**Proteins in Arabidopsis thaliana seedling shoots and roots during phosphate starvation and resupply (1 to 247 of 2479)**

Arabidopsis thaliana seedlings were grown for five days on a low-phosphate medium (20 µM orthophosphate). They were then either kept on it or resupplied with 2 mM KH2PO4, and shoots and roots were harvested separately 1 h and 48 h later. Phosphate is a core macronutrient, needed for nucleic acids, phospholipids and sugar phosphates and for photosynthesis and respiration. Plants adapt to low phosphate by reshaping their metabolism, and refeeding reverses part of that response.

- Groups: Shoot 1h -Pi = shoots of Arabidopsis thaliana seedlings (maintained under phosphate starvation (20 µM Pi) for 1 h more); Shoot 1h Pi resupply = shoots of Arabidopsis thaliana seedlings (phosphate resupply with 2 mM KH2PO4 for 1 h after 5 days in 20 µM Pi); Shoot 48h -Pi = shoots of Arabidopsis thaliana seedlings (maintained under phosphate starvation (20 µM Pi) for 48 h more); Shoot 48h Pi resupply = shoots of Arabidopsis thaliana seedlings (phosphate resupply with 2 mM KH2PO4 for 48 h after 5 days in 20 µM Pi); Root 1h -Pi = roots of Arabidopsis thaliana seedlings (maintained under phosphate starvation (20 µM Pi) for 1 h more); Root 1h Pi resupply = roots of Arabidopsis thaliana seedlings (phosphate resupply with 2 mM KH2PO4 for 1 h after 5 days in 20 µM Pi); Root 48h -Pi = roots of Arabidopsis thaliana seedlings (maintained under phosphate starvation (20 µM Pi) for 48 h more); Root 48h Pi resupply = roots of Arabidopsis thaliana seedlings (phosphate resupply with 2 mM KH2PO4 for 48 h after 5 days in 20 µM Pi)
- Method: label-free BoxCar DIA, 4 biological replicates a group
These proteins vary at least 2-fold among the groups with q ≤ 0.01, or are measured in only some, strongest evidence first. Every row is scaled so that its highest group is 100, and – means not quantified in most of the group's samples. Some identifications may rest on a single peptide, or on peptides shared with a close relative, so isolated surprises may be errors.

gene name,description,Shoot 1h -Pi,Shoot 1h Pi resupply,Shoot 48h -Pi,Shoot 48h Pi resupply,Root 1h -Pi,Root 1h Pi resupply,Root 48h -Pi,Root 48h Pi resupply
EER5,Enhanced ethylene response protein 5,–,<1,–,29,97,56,84,100
At5g50900,Uncharacterized protein At5g50900,<1,<1,–,<1,72,55,100,65
AHL20,AT-hook motif nuclear-localized protein 20,–,<1,–,–,100,95,84,73
PSBO2,"Oxygen-evolving enhancer protein 1-2, chloroplastic",70,100,67,70,<1,1,1,1
RBCS-1B,"Ribulose bisphosphate carboxylase small subunit 1B, chloroplastic",76,100,96,99,1,1,2,2
ILL1,IAA-amino acid hydrolase ILR1-like 1,–,<1,–,–,69,89,100,65
RBCS-3B/RBCS-2B,"Ribulose bisphosphate carboxylase small subunit 3B, chloroplastic",84,100,98,56,1,1,2,1
GAPB,"Glyceraldehyde-3-phosphate dehydrogenase GAPB, chloroplastic",75,100,84,90,1,1,2,2
PRXQ,"Peroxiredoxin Q, chloroplastic",81,100,79,73,2,1,2,2
At4g06599,Ubiquitin-like domain-containing CTD phosphatase,–,<1,24,32,80,99,100,82
BCA1,"Beta carbonic anhydrase 1, chloroplastic",81,96,100,71,1,1,2,2
PSBS,"Photosystem II 22 kDa protein, chloroplastic",80,100,93,86,1,1,2,2
psaB,Photosystem I P700 chlorophyll a apoprotein A2,76,100,94,45,<1,1,2,1
GAPA1,"Glyceraldehyde-3-phosphate dehydrogenase GAPA1, chloroplastic",80,100,90,84,1,1,2,2
PSAF,"Photosystem I reaction center subunit III, chloroplastic",71,100,91,55,1,1,1,1
RBCS-1A,"Ribulose bisphosphate carboxylase small subunit 1A, chloroplastic",65,93,100,53,1,1,2,1
GAPA2,"Glyceraldehyde-3-phosphate dehydrogenase GAPA2, chloroplastic",78,100,94,91,2,2,2,2
rbcL,Ribulose bisphosphate carboxylase large chain,80,100,98,60,1,1,2,2
atpB,"ATP synthase subunit beta, chloroplastic",84,100,89,59,2,2,3,2
AT2G34430.1,,85,100,100,58,2,2,2,2
petA,Cytochrome f,79,100,98,58,2,2,2,2
ESM1,GDSL esterase/lipase ESM1,58,72,100,71,2,1,3,3
BCA2,"Beta carbonic anhydrase 2, chloroplastic",76,100,86,92,2,2,2,2
At1g32060,"Phosphoribulokinase, chloroplastic",80,85,100,65,2,2,2,3
FBA2,"Fructose-bisphosphate aldolase 2, chloroplastic",83,100,100,66,2,2,2,2
TGG2,Myrosinase 2,75,79,100,73,1,1,2,2
psaA,Photosystem I P700 chlorophyll a apoprotein A1,73,100,84,53,1,1,2,1
psbA,Photosystem II protein D1,62,100,66,53,1,1,1,1
psbE,Cytochrome b559 subunit alpha,72,100,90,59,1,<1,2,1
PSBP1,"Oxygen-evolving enhancer protein 2-1, chloroplastic",63,100,69,66,<1,1,1,1
LOX2,"Lipoxygenase 2, chloroplastic",51,51,81,100,1,1,2,2
AOC2,"Allene oxide cyclase 2, chloroplastic",79,75,79,100,2,1,2,2
RCA,"Ribulose bisphosphate carboxylase/oxygenase activase, chloroplastic",75,83,100,66,2,2,3,2
TGG1,Myrosinase 1,70,79,100,64,2,2,4,2
LHCB2.2,"Chlorophyll a-b binding protein 2.2, chloroplastic",75,100,92,52,2,2,2,1
AT1G15820.1,,77,100,88,69,1,1,2,2
LHCB1.3,"Chlorophyll a-b binding protein 1, chloroplastic",75,100,88,58,2,1,2,2
PSBQ1,"Oxygen-evolving enhancer protein 3-1, chloroplastic",92,100,75,79,1,1,1,2
AOC1,"Allene oxide cyclase 1, chloroplastic",92,91,100,62,2,2,4,2
psbB,Photosystem II CP47 reaction center protein,63,100,66,59,2,2,2,2
LHCB5,"Chlorophyll a-b binding protein CP26, chloroplastic",84,100,99,95,2,2,3,2
RABH1C,Ras-related protein RABH1c,<1,–,–,–,72,43,61,100
LFNR2,"Ferredoxin--NADP reductase, leaf isozyme 2, chloroplastic",76,100,91,73,4,3,4,5
CFBP1,"Fructose-1,6-bisphosphatase 1, chloroplastic",83,100,84,66,3,2,3,2
LHCA4,"Chlorophyll a-b binding protein 4, chloroplastic",81,100,89,68,2,2,2,2
psbC,Photosystem II CP43 reaction center protein,61,100,61,48,1,2,2,2
TGG3,Putative myrosinase 3,59,74,100,51,1,<1,2,1
MLP423,MLP-like protein 423,97,100,82,69,2,2,2,2
FTSH8,"ATP-dependent zinc metalloprotease FTSH 8, chloroplastic",87,96,100,97,5,5,6,6
PSAL,"Photosystem I reaction center subunit XI, chloroplastic",63,100,66,51,1,1,2,1
PIP2-6,Probable aquaporin PIP2-6,91,71,100,57,1,2,3,2
At3g55800,"Sedoheptulose-1,7-bisphosphatase, chloroplastic",79,100,98,84,2,3,4,4
FBA1,"Fructose-bisphosphate aldolase 1, chloroplastic",83,100,92,66,3,4,4,4
MET1,"Protein MET1, chloroplastic",79,100,84,50,3,3,3,4
PSAD2,"Photosystem I reaction center subunit II-2, chloroplastic",77,100,92,59,2,2,2,2
ATPC1,"ATP synthase gamma chain 1, chloroplastic",83,100,94,78,3,3,4,4
GBSS1,"Granule-bound starch synthase 1, chloroplastic/amyloplastic",85,82,100,45,2,2,2,2
SUC3,Sucrose transport protein SUC3,<1,–,–,13,92,100,74,49
RPL3A,Large ribosomal subunit protein uL3c,24,22,18,100,1,1,<1,1
CDSP32,"Thioredoxin-like protein CDSP32, chloroplastic",77,100,83,70,2,2,2,3
PSAE1,"Photosystem I reaction center subunit IV A, chloroplastic",74,100,80,79,2,1,2,2
CSP41B,"Chloroplast stem-loop binding protein of 41 kDa b, chloroplastic",91,90,100,64,2,2,2,2
CHLP,"Geranylgeranyl diphosphate reductase, chloroplastic",79,100,80,94,2,2,2,1
At1g54780,"UPF0603 protein At1g54780, chloroplastic",91,100,93,84,2,2,3,2
CP29B,"RNA-binding protein CP29B, chloroplastic",35,49,32,100,3,4,3,4
PGK1,"Phosphoglycerate kinase 1, chloroplastic",79,99,100,95,5,6,6,6
PSBQ2,"Oxygen-evolving enhancer protein 3-2, chloroplastic",78,100,65,46,<1,2,<1,<1
GLO2,Glycolate oxidase 2,70,99,71,100,4,4,4,6
BGLU44,Beta-glucosidase 44,84,83,100,59,5,4,7,4
CP31A,"31 kDa ribonucleoprotein, chloroplastic",68,86,64,100,2,2,4,4
TL29,"Thylakoid lumenal 29 kDa protein, chloroplastic",95,99,100,87,3,6,4,3
XTH7,Probable xyloglucan endotransglucosylase/hydrolase protein 7,98,100,71,64,3,3,4,3
CHLD,"Magnesium-chelatase subunit ChlD, chloroplastic",71,86,90,100,4,4,5,4
AGT1,Serine--glyoxylate aminotransferase,62,100,76,100,2,3,3,5
psbD,Photosystem II D2 protein,72,100,85,59,2,2,3,2
HEME2,"Uroporphyrinogen decarboxylase 2, chloroplastic",85,100,95,93,7,5,6,5
PTAC16,"Protein PLASTID TRANSCRIPTIONALLY ACTIVE 16, chloroplastic",74,95,100,78,2,2,3,2
LHCB4.1,"Chlorophyll a-b binding protein CP29.1, chloroplastic",74,100,92,85,1,2,2,3
LFNR1,"Ferredoxin--NADP reductase, leaf isozyme 1, chloroplastic",87,100,90,86,5,5,5,5
RPL11,Large ribosomal subunit protein uL11c,31,35,23,100,1,2,2,3
LHCA2,"Photosystem I chlorophyll a/b-binding protein 2, chloroplastic",80,98,100,62,3,3,2,3
AT5G17170.1,,87,76,100,64,2,1,2,2
RPE,"Ribulose-5-phosphate-3-epimerase, chloroplastic",79,91,100,74,6,5,5,6
PAP8,"Probable plastid-lipid-associated protein 8, chloroplastic",69,100,45,76,2,2,2,4
At1g33590,Leucine-rich repeat (LRR) family protein,91,96,100,80,7,6,8,6
UGT84A3,UDP-glycosyltransferase 84A3,61,62,100,67,1,2,3,2
At1g33811,GDSL esterase/lipase At1g33811,91,100,83,90,2,3,4,5
LHCB4.2,"Chlorophyll a-b binding protein CP29.2, chloroplastic",89,100,89,79,3,3,3,2
DGR2,"Protein DUF642 L-GALACTONO-1,4-LACTONE-RESPONSIVE GENE 2",91,100,73,79,6,6,7,6
CAT3,Catalase-3,88,94,100,97,8,6,11,10
ISPG,"4-hydroxy-3-methylbut-2-en-1-yl diphosphate synthase (ferredoxin), chloroplastic",83,100,90,82,8,8,8,7
LHCB3,"Chlorophyll a-b binding protein 3, chloroplastic",94,86,100,46,2,2,3,2
SHM1,"Serine hydroxymethyltransferase 1, mitochondrial",82,100,92,91,4,5,7,6
ADG2,"Glucose-1-phosphate adenylyltransferase large subunit 1, chloroplastic",81,100,70,57,7,6,7,6
At5g11420,BIIDXI-like protein At5g11420,100,93,75,80,7,8,7,6
AOR,"NADPH-dependent alkenal/one oxidoreductase, chloroplastic",94,100,90,86,3,4,5,4
At3g09580,(thale cress) hypothetical protein,100,89,91,77,2,1,2,2
At1g09310,T31J12.3 protein,100,84,76,75,4,5,4,4
At2g37660,"Uncharacterized protein At2g37660, chloroplastic",80,93,100,89,5,4,5,5
CYP20-3,"Peptidyl-prolyl cis-trans isomerase CYP20-3, chloroplastic",90,100,87,86,5,6,7,7
PAP6,"Plastid-lipid-associated protein 6, chloroplastic",83,98,100,82,7,7,11,7
ALDH11A3,NADP-dependent glyceraldehyde-3-phosphate dehydrogenase,92,100,94,59,4,4,5,4
At1g64710,Alcohol dehydrogenase-like 4,100,81,71,72,3,3,3,4
AT1G17100.1,,84,81,100,75,5,3,6,6
CPEFG,"Elongation factor G, chloroplastic",65,89,68,100,7,7,7,7
GLN2,"Glutamine synthetase, chloroplastic/mitochondrial",75,100,99,67,9,9,9,9
CORI3,Cystine lyase CORI3,65,61,100,78,4,2,12,7
At3g20820,Leucine-rich repeat-containing N-terminal plant-type domain-containing protein,95,100,88,77,5,6,6,4
AER,NADPH-dependent oxidoreductase 2-alkenal reductase,100,79,95,80,6,3,9,7
PHS2,"Alpha-glucan phosphorylase 2, cytosolic",85,85,100,60,9,10,10,9
FTSH5,"ATP-dependent zinc metalloprotease FTSH 5, chloroplastic",69,100,82,84,8,7,7,7
TIC55,"Protein TIC 55, chloroplastic",74,100,89,76,4,5,8,6
PGMP,"Phosphoglucomutase, chloroplastic",80,94,100,69,9,7,10,8
HPR,"Glycerate dehydrogenase HPR, peroxisomal",83,100,85,74,4,5,6,6
BAM5,Beta-amylase 5,82,53,100,47,3,2,4,3
TPT,"Triose phosphate/phosphate translocator TPT, chloroplastic",93,84,100,97,4,2,4,2
APG3,"Peptide chain release factor APG3, chloroplastic",44,97,89,100,–,–,<1,19
PSBO1,"Oxygen-evolving enhancer protein 1-1, chloroplastic",100,95,73,44,1,1,<1,2
SQD1,"UDP-sulfoquinovose synthase, chloroplastic",87,96,100,47,12,10,13,8
HCF136,"Photosystem II stability/assembly factor HCF136, chloroplastic",79,100,78,71,4,5,6,4
At3g62820,Pectinesterase inhibitor domain-containing protein,70,76,100,64,2,2,3,1
PAP17,Purple acid phosphatase 17,93,83,100,2,31,21,30,12
BGLU18,Beta-D-glucopyranosyl abscisate beta-glucosidase,96,73,100,88,4,4,6,7
PSAE2,"Photosystem I reaction center subunit IV B, chloroplastic",84,100,64,62,2,2,2,2
GLU1,"Ferredoxin-dependent glutamate synthase 1, chloroplastic/mitochondrial",82,100,84,70,10,8,10,9
CAD9,Probable cinnamyl alcohol dehydrogenase 9,100,95,93,94,6,4,4,4
HEMC,"Porphobilinogen deaminase, chloroplastic",74,91,76,100,7,7,7,7
TIG,"Trigger factor-like protein TIG, Chloroplastic",57,78,51,100,4,5,4,5
PAP13,"Probable plastid-lipid-associated protein 13, chloroplastic",81,100,91,90,5,4,6,5
ARGAH2,"Arginase 2, chloroplastic/mitochondrial",85,62,100,75,5,4,7,6
CRD1,"Magnesium-protoporphyrin IX monomethyl ester [oxidative] cyclase, chloroplastic",69,74,65,100,5,4,6,7
PSB27-1,"Photosystem II repair protein PSB27-H1, chloroplastic",55,100,88,67,<1,4,3,–
AT1G06460.1,,82,92,100,81,2,1,4,5
PSA3,"Photosystem I assembly factor PSA3, chloroplastic",60,74,72,100,4,2,–,3
CPN60B1,"Chaperonin 60 subunit beta 1, chloroplastic",62,68,76,100,10,9,10,10
PAO,"Pheophorbide a oxygenase, chloroplastic",84,96,100,87,5,4,4,4
MORF9,"Multiple organellar RNA editing factor 9, chloroplastic",47,64,57,100,4,6,5,6
OEP161,"Outer envelope pore protein 16-1, chloroplastic",98,84,100,47,7,6,9,7
FLU,"Protein FLUORESCENT IN BLUE LIGHT, chloroplastic",78,100,55,66,2,3,3,4
AZG1,Adenine/guanine permease AZG1,–,–,–,<1,41,36,100,53
THF1,"Protein THYLAKOID FORMATION 1, chloroplastic",90,100,93,78,6,5,6,6
At1g04420,Aldo/keto reducatase family protein,90,100,85,73,7,8,11,8
STR9,"Rhodanese-like domain-containing protein 9, chloroplastic",92,89,100,65,2,3,3,2
At3g16530,Lectin-like protein At3g16530,74,90,91,100,6,5,8,8
PAP3,"Probable plastid-lipid-associated protein 3, chloroplastic",81,86,100,75,9,9,12,9
At5g38660,Uncharacterized protein At5g38660,99,86,100,79,6,4,6,6
At1g71500,Uncharacterized protein At1g71500,85,100,86,83,2,3,4,3
FKBP20-2,"Peptidyl-prolyl cis-trans isomerase FKBP20-2, chloroplastic",65,60,77,100,3,4,4,5
GGAT1,Glutamate--glyoxylate aminotransferase 1,75,98,76,100,10,13,10,12
FLS5,Probable flavonol synthase 5,6,<1,7,5,94,93,100,89
GSA2,"Glutamate-1-semialdehyde 2,1-aminomutase 2, chloroplastic",78,100,77,90,9,9,13,12
PER12,Peroxidase 12,97,100,89,58,11,10,11,9
At3g63540,"Thylakoid lumenal 19 kDa protein, chloroplastic",92,77,100,79,2,2,4,2
At2g17695,UPF0548 protein At2g17695,69,100,86,81,3,3,4,4
APS1,"Glucose-1-phosphate adenylyltransferase small subunit, chloroplastic",82,100,75,68,11,10,11,10
PETs,"Polyprotein of EF-Ts, chloroplastic",52,69,64,100,3,4,3,5
NIT1,Nitrilase 1,88,81,100,81,9,8,12,11
GLCAT14B,Beta-glucuronosyltransferase GlcAT14B,–,<1,–,100,20,23,14,9
CPN20,"20 kDa chaperonin, chloroplastic",68,79,75,100,9,8,10,11
GWD1,"Alpha-glucan water dikinase 1, chloroplastic",83,100,96,80,12,8,12,10
LHCA3,"Photosystem I chlorophyll a/b-binding protein 3-1, chloroplastic",69,100,86,58,2,4,2,4
AMY3,"Alpha-amylase 3, chloroplastic",85,93,100,95,10,12,12,9
NDPK2,"Nucleoside diphosphate kinase II, chloroplastic",84,82,100,64,8,7,9,7
RPL27,Large ribosomal subunit protein bL27c,31,39,24,100,2,2,2,3
rps7-A,Small ribosomal subunit protein uS7cz/uS7cy,30,40,25,100,4,4,4,6
At2g42690,Phospholipase A1-IIdelta,90,100,87,78,15,13,18,8
AT5G03880.1,,87,97,100,68,7,6,12,7
ENODL2,Early nodulin-like protein 2,77,100,93,64,11,9,12,6
At1g56190,"Phosphoglycerate kinase 2, chloroplastic",82,92,100,74,12,13,13,13
XTH32,Probable xyloglucan endotransglucosylase/hydrolase protein 32,80,94,93,100,8,5,5,6
PMAT1,Phenolic glucoside malonyltransferase 1,99,93,100,80,6,5,7,9
GDH3,"Glycine cleavage system H protein 3, mitochondrial",83,72,100,45,3,2,6,4
BG2,"Glucan endo-1,3-beta-glucosidase, acidic isoform",43,37,100,11,4,2,5,2
UGT75D1,UDP-glycosyltransferase 75D1,80,85,87,100,10,9,13,9
UGT88A1,UDP-glycosyltransferase 88A1,92,100,87,97,5,6,7,9
GLYK,"D-glycerate 3-kinase, chloroplastic",96,96,100,91,7,9,12,11
EMB2761,"Threonine--tRNA ligase, chloroplastic/mitochondrial 2",83,88,91,100,10,8,7,8
AT5G36700.1,,100,100,86,83,5,5,5,5
AED3,Aspartyl protease AED3,73,100,85,70,10,8,6,11
HSP70-7,"Heat shock 70 kDa protein 7, chloroplastic",57,73,64,100,10,13,14,13
GATA,"Glutamyl-tRNA(Gln) amidotransferase subunit A, chloroplastic/mitochondrial",79,100,97,80,9,12,12,10
LHCB4.3,"Chlorophyll a-b binding protein CP29.3, chloroplastic",75,100,94,84,3,3,4,3
At2g43590,Endochitinase At2g43590,82,100,71,48,5,6,6,10
FTRA2,"Ferredoxin-thioredoxin reductase subunit A2, chloroplastic",59,50,100,65,4,5,8,8
DAAT,"D-amino-acid transaminase, chloroplastic",76,100,73,68,7,6,9,10
PPH,"Pheophytinase, chloroplastic",78,100,97,28,10,5,–,4
VTE3,"2-methyl-6-phytyl-1,4-hydroquinone methyltransferase, chloroplastic",71,100,81,98,9,9,12,9
SCPL35,Serine carboxypeptidase-like 35,100,100,97,100,10,7,10,6
PLPZETA2,Phospholipase D zeta 2,91,100,91,19,31,34,35,5
HSP70-6,"Heat shock 70 kDa protein 6, chloroplastic",74,100,85,97,13,15,21,20
rps8,Small ribosomal subunit protein uS8c,23,30,15,100,3,3,3,4
YCF54,"Protein YCF54, chloroplastic",82,82,74,100,2,2,5,4
PDS,"15-cis-phytoene desaturase, chloroplastic/chromoplastic",81,100,91,68,13,13,13,13
RNJ,Ribonuclease J,72,66,61,100,15,11,13,11
PGIP2,Polygalacturonase inhibitor 2,91,74,100,64,8,5,9,8
TKL-1,"Transketolase-1, chloroplastic",83,100,97,75,15,14,19,16
XTH4,Xyloglucan endotransglucosylase/hydrolase protein 4,75,100,72,72,10,10,10,9
CJD1,"Protein CHLOROPLAST J-LIKE DOMAIN 1, chloroplastic",42,54,50,100,7,8,8,8
CP33,"RNA-binding protein CP33, chloroplastic",51,56,50,100,5,6,5,7
BGLU22,Beta-glucosidase 22,18,13,18,8,90,80,97,100
CLPC1,"Chaperone protein ClpC1, chloroplastic",55,59,68,100,14,12,15,13
FTSH2,"ATP-dependent zinc metalloprotease FTSH 2, chloroplastic",80,77,100,82,7,9,9,8
At1g78830,EP1-like glycoprotein 2,95,100,95,67,13,11,17,12
ADF10,Actin-depolymerizing factor 10,16,18,9,2,100,95,87,92
At4g02530,"Thylakoid lumenal 16.5 kDa protein, chloroplastic",58,100,68,73,4,4,6,5
GSTU26,Glutathione S-transferase U26,14,10,14,9,100,89,69,98
RP1,"Pyruvate, phosphate dikinase regulatory protein 1, chloroplastic",33,35,36,100,6,3,8,8
FLAP1,"FLUCTUATING-LIGHT-ACCLIMATION protein 1, chloroplastic",79,100,64,95,9,9,10,10
At1g33810,Uncharacterized protein,80,69,100,59,6,5,8,8
CYP97A3,"Protein LUTEIN DEFICIENT 5, chloroplastic",54,64,56,100,4,6,6,6
CPX1,"Coproporphyrinogen-III oxidase 1, chloroplastic",81,100,84,87,13,12,13,13
SBT4.12,Subtilisin-like protease SBT4.12,21,20,13,8,80,94,87,100
PSAN,"Photosystem I reaction center subunit N, chloroplastic",63,100,41,51,2,2,<1,2
CYFBP,"Fructose-1,6-bisphosphatase, cytosolic",73,98,100,86,13,11,17,20
RPL13,Large ribosomal subunit protein uL13c,52,57,39,100,6,7,6,8
rpl16,Large ribosomal subunit protein uL16c,28,30,20,100,5,5,3,4
At2g36145,Expressed protein,72,100,71,32,–,<1,<1,–
HCF244,"Protein HIGH CHLOROPHYLL FLUORESCENCE PHENOTYPE 244, chloroplastic",87,100,95,77,6,10,7,6
DEGP1,"Protease Do-like 1, chloroplastic",70,81,100,67,5,8,9,7
rps2,Small ribosomal subunit protein uS2c,44,57,36,100,4,6,7,7
At2g27290,At2g27290,57,60,61,100,5,7,5,5
JAL11,Jacalin-related lectin 11,100,99,58,84,6,10,8,8
At4g18810,NAD(P)-binding Rossmann-fold superfamily protein,78,100,95,75,6,8,3,6
XK1,D-ribulose kinase,67,100,94,71,6,6,8,5
FAD7,"sn-2 acyl-lipid omega-3 desaturase (ferredoxin), chloroplastic",54,52,56,100,5,3,4,6
XTH24,Xyloglucan endotransglucosylase/hydrolase protein 24,97,90,100,43,11,9,9,9
rps4,Small ribosomal subunit protein uS4c,47,53,37,100,7,8,6,9
LEC,Lectin-like protein LEC,88,100,100,93,11,8,13,11
HISN1B,"ATP phosphoribosyltransferase 2, chloroplastic",96,88,100,85,10,11,11,9
CAD7,Cinnamyl alcohol dehydrogenase 7,76,64,100,60,5,2,6,11
At1g56580,(thale cress) hypothetical protein,73,76,100,31,12,11,8,10
At3g07010,Probable pectate lyase 8,86,100,83,77,10,8,4,6
FDH1,"Formate dehydrogenase, chloroplastic/mitochondrial",77,91,100,95,13,13,19,15
CPN60A1,"Chaperonin 60 subunit alpha 1, chloroplastic",66,70,75,100,16,14,15,15
GDPD6,Glycerophosphodiester phosphodiesterase GDPD6,100,79,88,31,2,6,2,2
AT1G15140.1,,92,96,100,95,11,12,12,12
UGT73C5,UDP-glycosyltransferase 73C5,100,68,91,50,3,6,4,4
ABC1K8,"Protein ACTIVITY OF BC1 COMPLEX KINASE 8, chloroplastic",62,72,62,100,7,9,7,7
DJA6,"Chaperone protein dnaJ A6, chloroplastic",60,69,61,100,12,13,14,13
SVR3,"Putative elongation factor TypA-like SVR3, chloroplastic",50,56,56,100,3,4,3,5
FLN2,"Fructokinase-like 2, chloroplastic",80,93,85,100,8,2,7,7
RPL31,Large ribosomal subunit protein bL31c,44,43,34,100,6,6,7,7
PGDH2,"D-3-phosphoglycerate dehydrogenase 2, chloroplastic",90,77,100,49,12,13,12,11
GH3.15,Indole-3-acetic acid-amido synthetase GH3.15,84,77,90,100,16,9,18,14
BPG2,"GTP-binding protein BRASSINAZOLE INSENSITIVE PALE GREEN 2, chloroplastic",34,48,39,100,4,3,3,4
HSP90-5,"Heat shock protein 90-5, chloroplastic",53,63,64,100,17,16,17,18
PES1,"Phytyl ester synthase 1, chloroplastic",88,85,100,55,16,15,19,13

The clearest pattern separates organs rather than phosphate treatments. Photosynthetic proteins run at around 1–2% of their shoot level in roots: Rubisco subunits, photosystem I and II subunits, chloroplast glyceraldehyde-3-phosphate dehydrogenases and beta carbonic anhydrases. Root-enriched proteins include peroxidase 35, peroxygenase 4 and enhanced ethylene response protein 5, while AT-hook protein AHL20 and the IAA-amino acid hydrolase ILL1 were not detected in most shoot groups.